Tyrosine phosphorylation sites across human pancreatic cancer cell lines and HCT116 colon cancer cells [1-177 of 708]

Tryptic digests from seven human pancreatic ductal adenocarcinoma cell lines and HCT116 colorectal cancer cells were immunoprecipitated with an anti-phosphotyrosine antibody, and the captured peptides were measured label-free. Tyrosine phosphorylation mostly reflects receptor and non-receptor tyrosine kinase signalling. The study used it to score kinase activity per line and to match hyperactive kinases to inhibitors.

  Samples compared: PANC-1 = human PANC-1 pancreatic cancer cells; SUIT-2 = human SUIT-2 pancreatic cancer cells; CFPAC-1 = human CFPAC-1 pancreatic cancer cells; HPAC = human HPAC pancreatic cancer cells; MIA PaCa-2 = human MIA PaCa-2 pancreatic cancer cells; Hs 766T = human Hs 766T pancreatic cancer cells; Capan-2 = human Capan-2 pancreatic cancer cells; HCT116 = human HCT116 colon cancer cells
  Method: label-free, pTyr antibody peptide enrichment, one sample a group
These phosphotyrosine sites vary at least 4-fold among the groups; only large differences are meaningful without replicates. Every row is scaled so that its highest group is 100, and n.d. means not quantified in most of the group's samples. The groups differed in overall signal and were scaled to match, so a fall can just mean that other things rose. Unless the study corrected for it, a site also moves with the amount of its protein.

Gene name	Residue	Accession	PANC-1	SUIT-2	CFPAC-1	HPAC	MIA PaCa-2	Hs 766T	Capan-2	HCT116
PTPRA	Y798	P18433	66	28	34	29	17	36	100	52
VCL	Y822	P18206	21	51	8	7	40	100	11	10
EPHA2	Y588	P29317	30	29	100	78	13	75	58	17
CTNND1	Y228	O60716	3	n.d.	8	100	3	10	18	9
CLDN1	Y210	O95832	1	19	<1	27	22	100	9	n.d.
LYN	Y508	P07948	40	52	22	27	100	28	17	64
MET	Y1234	P08581	11	<1	27	1	60	37	100	28
YES1	Y537	P07947	91	62	9	7	100	17	25	38
MUC1	Y1229	P15941	<1	n.d.	19	73	2	n.d.	100	<1
GPRC5A	Y347	Q8NFJ5	n.d.	5	24	51	21	4	100	2
TNS2	Y483	Q63HR2	<1	32	5	1	100	24	3	4
LCK/FYN/YES1/…	Y394	P06239	68	100	75	14	n.d.	87	83	27
GPRC5A	Y350	Q8NFJ5	3	3	20	70	14	7	100	2
MAPK1	Y187	P28482	19	45	100	49	60	1	32	58
PEAR1	Y925	Q5VY43	13	100	8	n.d.	5	13	1	n.d.
ITGB4	Y1510	P16144	1	22	15	100	10	69	17	2
CAVIN1	Y308	Q6NZI2	10	4	1	3	100	24	<1	7
TNK2	Y827	Q07912	66	46	25	26	64	64	14	100
STAT3	Y705	P40763	100	8	62	34	22	21	92	14
CDK2/CDK3	Y19	P24941	n.d.	n.d.	20	16	n.d.	n.d.	100	n.d.
PTPRE	Y696	P23469	1	30	45	31	8	90	100	24
PTTG1IP	Y174	P53801	20	15	88	100	13	55	32	13
EPB41L2	Y623	O43491	15	100	1	20	30	2	3	3
CFL1	Y68	P23528	100	61	30	16	84	44	17	20
CAV1	Y6	Q03135	3	8	3	6	49	100	1	<1
BCAR1	Y128	P56945	52	47	38	18	88	100	50	31
EPHA2	Y575	P29317	24	28	52	68	19	100	30	18
TNS3	Y780	Q68CZ2	100	81	6	5	30	36	19	7
PKP4	Y1168	Q99569	n.d.	n.d.	n.d.	61	23	37	64	100
PTK2	Y861	Q05397	100	56	23	14	73	60	34	11
SRC	Y530	P12931	83	14	49	7	19	68	100	30
VTA1	Y278	Q9NP79	13	26	7	21	12	21	5	100
PTK2	Y570	Q05397	100	37	17	46	29	26	22	70
VAV1	Y844	P15498	n.d.	n.d.	100	n.d.	7	n.d.	11	5
TNK2	Y518	Q07912	77	44	<1	n.d.	48	60	n.d.	100
EEF1A1P5/EEF1A1/EEF1A2	Y141	Q5VTE0	100	31	56	17	17	17	39	37
PXN	Y88	P49023	93	100	16	23	63	91	97	14
PKP3	Y84	Q9Y446	1	10	6	100	n.d.	6	12	4
CALM3/CALM2/CALM1	Y100	P0DP25	20	30	34	100	28	21	24	27
GPRC5A	Y320	Q8NFJ5	<1	2	56	34	59	6	100	1
GPRC5A	Y300	Q8NFJ5	<1	2	17	34	9	n.d.	100	1
HIPK3	Y359	Q9H422	61	13	23	10	35	29	100	44
MAPK3	Y204	P27361	30	26	100	16	48	42	74	25
PTK2	Y397	Q05397	38	100	21	30	24	10	13	8
SLC38A2	Y28	Q96QD8	4	8	20	43	15	100	6	11
MAPK14	Y182	Q16539	100	12	16	4	83	35	14	97
LSR	Y328	Q86X29	n.d.	n.d.	n.d.	100	n.d.	n.d.	n.d.	6
KIRREL1	Y622	Q96J84	30	40	12	6	100	94	37	17
AXL	Y866	P30530	22	3	5	27	100	14	12	1
SHC1	Y427	P29353	28	30	82	91	27	54	100	16
KRT18	Y13	P05783	39	36	10	100	49	43	22	18
ERBIN	Y1104	Q96RT1	11	31	26	100	14	12	46	n.d.
MET	Y1365	P08581	n.d.	11	n.d.	100	<1	17	n.d.	n.d.
CTNND1	Y174	O60716	<1	n.d.	7	100	n.d.	3	6	n.d.
LSR	Y406	Q86X29	3	2	7	100	2	n.d.	4	<1
ADAM9	Y778	Q13443	2	12	39	100	8	39	19	n.d.
GPRC5A	Y317	Q8NFJ5	11	12	34	52	24	7	100	n.d.
CAV1	Y14	Q03135	39	100	30	69	9	7	17	11
EPHB4	Y574	P54760	16	12	10	41	6	100	37	49
PGAM1/PGAM4/PGAM2	Y92	P18669	74	50	100	20	43	46	40	45
PARD3	Y489	Q8TEW0	14	18	100	28	5	6	63	47
IFNGR1	Y304	P15260	2	8	4	12	3	100	n.d.	4
NECTIN1	Y468	Q15223	n.d.	4	n.d.	18	5	100	29	4
TGM2	Y369	P21980	3	n.d.	12	<1	41	4	100	n.d.
FYN	Y531	P06241	7	3	n.d.	7	100	2	n.d.	3
INPPL1	Y986	O15357	10	25	19	39	29	100	85	n.d.
PKP4	Y478	Q99569	36	25	13	43	38	47	89	100
CLDN4	Y208	O14493	3	n.d.	35	100	1	n.d.	27	3
CTNND1	Y904	O60716	11	n.d.	28	n.d.	8	40	100	39
C11orf52	Y103	Q96A22	n.d.	2	20	36	12	n.d.	100	33
FAM83F	Y107	Q8NEG4	n.d.	n.d.	n.d.	n.d.	5	n.d.	13	100
KRT7	Y40	P08729	n.d.	n.d.	18	100	23	n.d.	13	n.d.
CAV1	Y25	Q03135	1	5	2	3	51	100	<1	<1
EPS8	Y525	Q12929	3	24	46	100	6	1	97	9
EPHA2	Y594	P29317	21	16	100	71	25	65	79	16
LDLR	Y845	P01130	n.d.	2	5	13	2	100	8	6
DYRK4/DYRK2	Y264	Q9NR20	24	39	61	53	57	27	84	100
AXL	Y702	P30530	9	6	10	60	100	5	4	1
EPHA2	Y772	P29317	24	34	47	78	40	100	54	14
SLC38A2	Y20	Q96QD8	3	8	17	22	10	100	6	10
EFNB1	Y313	P98172	<1	<1	1	4	<1	100	4	<1
PKP3	Y176	Q9Y446	4	16	35	100	6	22	31	13
FRK	Y497	P42685	5	6	100	59	8	1	63	10
EGFR	Y1172	P00533	33	23	49	74	100	32	34	10
BCAR3	Y429	O75815	12	n.d.	n.d.	<1	100	11	6	n.d.
BCAR3	Y117	O75815	34	53	26	17	57	100	23	11
EEF1A1P5/EEF1A1/EEF1A2	Y29	Q5VTE0	100	47	21	20	39	36	28	82
EGFR	Y1197	P00533	37	52	30	n.d.	100	21	37	10
BCAR1	Y234	P56945	53	40	23	9	51	100	41	18
SLITRK6	Y820	Q9H5Y7	n.d.	n.d.	n.d.	100	1	n.d.	n.d.	n.d.
FRK	Y46	P42685	19	14	100	52	12	3	87	12
SHC1	Y349 and/or Y350	P29353	15	9	43	20	32	84	100	3
EPS8	Y485	Q12929	4	n.d.	n.d.	100	7	1	n.d.	n.d.
CDK5	Y15	Q00535	17	27	11	18	23	12	78	100
PRAG1	Y413	Q86YV5	83	n.d.	31	n.d.	2	100	91	57
EPHA1	Y781	P21709	n.d.	n.d.	5	100	n.d.	n.d.	17	n.d.
GSK3B/GSK3A	Y216	P49841	24	15	29	11	74	34	46	100
INPPL1	Y886	O15357	15	54	48	74	38	100	85	22
ADAM9	Y815	Q13443	14	29	48	100	32	59	34	23
SHANK2	Y917	Q9UPX8	n.d.	63	12	8	100	3	7	n.d.
BAIAP2L1	Y274	Q9UHR4	11	15	9	100	5	2	48	29
ANO1	Y7	Q5XXA6	n.d.	n.d.	4	100	n.d.	53	39	1
KIRREL1	Y647	Q96J84	13	25	n.d.	9	37	100	20	4
EPB41L1	Y343	Q9H4G0	n.d.	34	10	100	11	25	24	11
TNS1	Y1508	Q9HBL0	n.d.	3	n.d.	n.d.	52	100	2	n.d.
G6PD	Y503	P11413	100	6	30	32	3	51	7	30
ITGB1	Y783	P05556	30	21	62	100	34	49	43	13
APLP2	Y750	Q06481	2	9	10	27	5	100	35	1
CDV3	Y190	Q9UKY7	44	8	n.d.	n.d.	100	9	6	27
ACTB/POTEKP/ACTG1/…	Y91	P60709	55	38	27	22	42	32	23	100
TNS3	Y855	Q68CZ2	100	82	12	10	75	49	23	9
SERINC5	Y345	Q86VE9	n.d.	n.d.	19	89	<1	15	100	4
EFNB2/EFNB1	Y330	P52799	2	n.d.	13	100	3	n.d.	8	3
EPS8	Y774	Q12929	n.d.	12	35	59	5	n.d.	100	n.d.
GPRC5C	Y324	Q9NQ84	n.d.	n.d.	32	19	n.d.	n.d.	100	n.d.
CASKIN2	Y253	Q8WXE0	51	100	61	21	41	75	80	75
PDLIM5	Y251	Q96HC4	3	n.d.	5	100	11	14	6	50
FLNB	Y2502	O75369	7	9	3	100	32	16	12	6
EPB41L1	Y796	Q9H4G0	n.d.	22	n.d.	100	8	30	16	n.d.
MET	Y1235	P08581	4	n.d.	12	n.d.	32	36	100	17
SHB	Y268	Q15464	2	10	100	36	1	8	18	10
SDC4	Y197	P31431	10	11	39	73	35	100	95	22
EPHA2	Y960	P29317	14	6	22	38	15	100	47	9
PRKCD	Y374	Q05655	13	23	100	11	2	n.d.	23	56
ZNF181	Y52	Q2M3W8	100	n.d.	53	18	75	38	63	83
BCAR1	Y410	P56945	62	58	27	18	77	100	52	39
GIT1	Y545	Q9Y2X7	38	41	7	9	100	44	9	28
PTK2	Y576 and/or Y577	Q05397	67	100	12	11	72	44	34	18
BCAR1	Y387	P56945	49	70	39	19	100	14	47	32
PCDH7	Y948	O60245	n.d.	n.d.	n.d.	100	n.d.	3	n.d.	n.d.
MAPK8/MAPK10	Y185	P45983	33	55	100	27	21	n.d.	3	12
AHNAK	Y5836	Q09666	49	22	7	74	100	12	14	n.d.
PEAK1	Y641	Q9H792	36	26	5	2	100	32	23	34
EPHB4	Y581	P54760	3	3	3	46	2	100	12	15
HSPE1	Y76	P61604	43	32	54	13	36	27	29	100
SHB	Y336	Q15464	7	29	78	100	7	44	53	35
SON	Y949	P18583	n.d.	3	14	n.d.	n.d.	2	7	100
CTNNA1/CTNNA2	Y419	P35221	n.d.	n.d.	26	10	n.d.	100	8	2
AFDN	Y1230	P55196	29	35	21	100	12	36	21	10
BCS1L	Y181	Q9Y276	100	60	38	10	13	29	17	41
CRIM1	Y1033	Q9NZV1	16	13	12	10	49	100	2	n.d.
SIRPA	Y496	P78324	12	61	10	n.d.	100	3	12	21
LPP	Y317	Q93052	52	100	30	20	73	91	46	n.d.
SLC20A2	Y344	Q08357	n.d.	n.d.	11	100	n.d.	6	8	n.d.
KIAA1217	Y393	Q5T5P2	12	5	28	33	8	85	100	33
PRKCD	Y313	Q05655	10	12	100	9	5	8	75	17
ANXA2/ANXA2P2	Y238	P07355	14	49	100	28	9	6	8	1
LYN/HCK	Y397	P07948	36	45	13	15	100	30	33	29
RPL15	Y59	P61313	44	34	81	6	43	22	8	100
MPZL1	Y241	O95297	79	54	n.d.	19	57	100	13	2
PTPN11	Y580	Q06124	13	25	29	100	20	9	15	24
TLN1	Y1116	Q9Y490	72	85	n.d.	7	35	100	15	n.d.
GAB1	Y259	Q13480	1	8	8	100	11	2	15	3
SLC20A1	Y388	Q8WUM9	n.d.	9	n.d.	12	16	100	9	7
ERRFI1	Y394	Q9UJM3	54	5	100	49	n.d.	17	46	26
KIRREL1	Y721	Q96J84	32	57	13	11	91	100	38	14
PTTG1IP	Y165	P53801	4	4	42	100	5	25	26	n.d.
AHNAK	Y715	Q09666	39	20	16	100	76	26	26	<1
EPB41L1	Y68	Q9H4G0	n.d.	n.d.	4	100	n.d.	11	8	4
MUC1	Y1212	P15941	n.d.	n.d.	22	100	2	n.d.	66	n.d.
CTNND1	Y96	O60716	65	n.d.	2	75	17	100	n.d.	4
NEDD9	Y92	Q14511	n.d.	n.d.	12	7	100	22	n.d.	n.d.
ESYT1	Y822	Q9BSJ8	n.d.	33	16	100	13	17	44	17
ITGB4	Y1207	P16144	4	15	24	14	56	82	100	7
EGFR	Y869	P00533	31	71	11	23	100	16	16	6
KIRREL1	Y572	Q96J84	22	42	9	3	73	100	33	5
PARD3	Y719	Q8TEW0	30	32	100	69	15	8	85	66
ZDHHC5	Y533	Q9C0B5	28	73	n.d.	87	100	48	26	25
PARD3	Y1127	Q8TEW0	5	20	100	38	<1	n.d.	19	n.d.
KIRREL1	Y724	Q96J84	16	28	19	5	41	100	36	10
LDHA	Y239	P00338	35	100	28	7	17	21	5	36
EPHA2	Y930	P29317	n.d.	37	34	100	n.d.	17	8	3
EFNB2/EFNB1	Y316	P52799	n.d.	13	n.d.	23	n.d.	100	11	5
PEAK1	Y635	Q9H792	100	54	28	8	47	57	55	18
ATIC	Y208	P31939	48	26	100	1	15	7	3	4
EPB41L1	Y864	Q9H4G0	n.d.	n.d.	n.d.	100	2	n.d.	4	n.d.
EPHA7	Y791	Q15375	7	13	n.d.	100	n.d.	n.d.	n.d.	n.d.

MUC1 Y1229 and GPRC5A sites peak in Capan-2, with HPAC next, and the MET activation-loop site Y1234 is highest in Capan-2. The total amount of tyrosine-phosphorylated peptide recovered differed between lines, with HPAC yielding the most, so some peaks may partly reflect enrichment yield.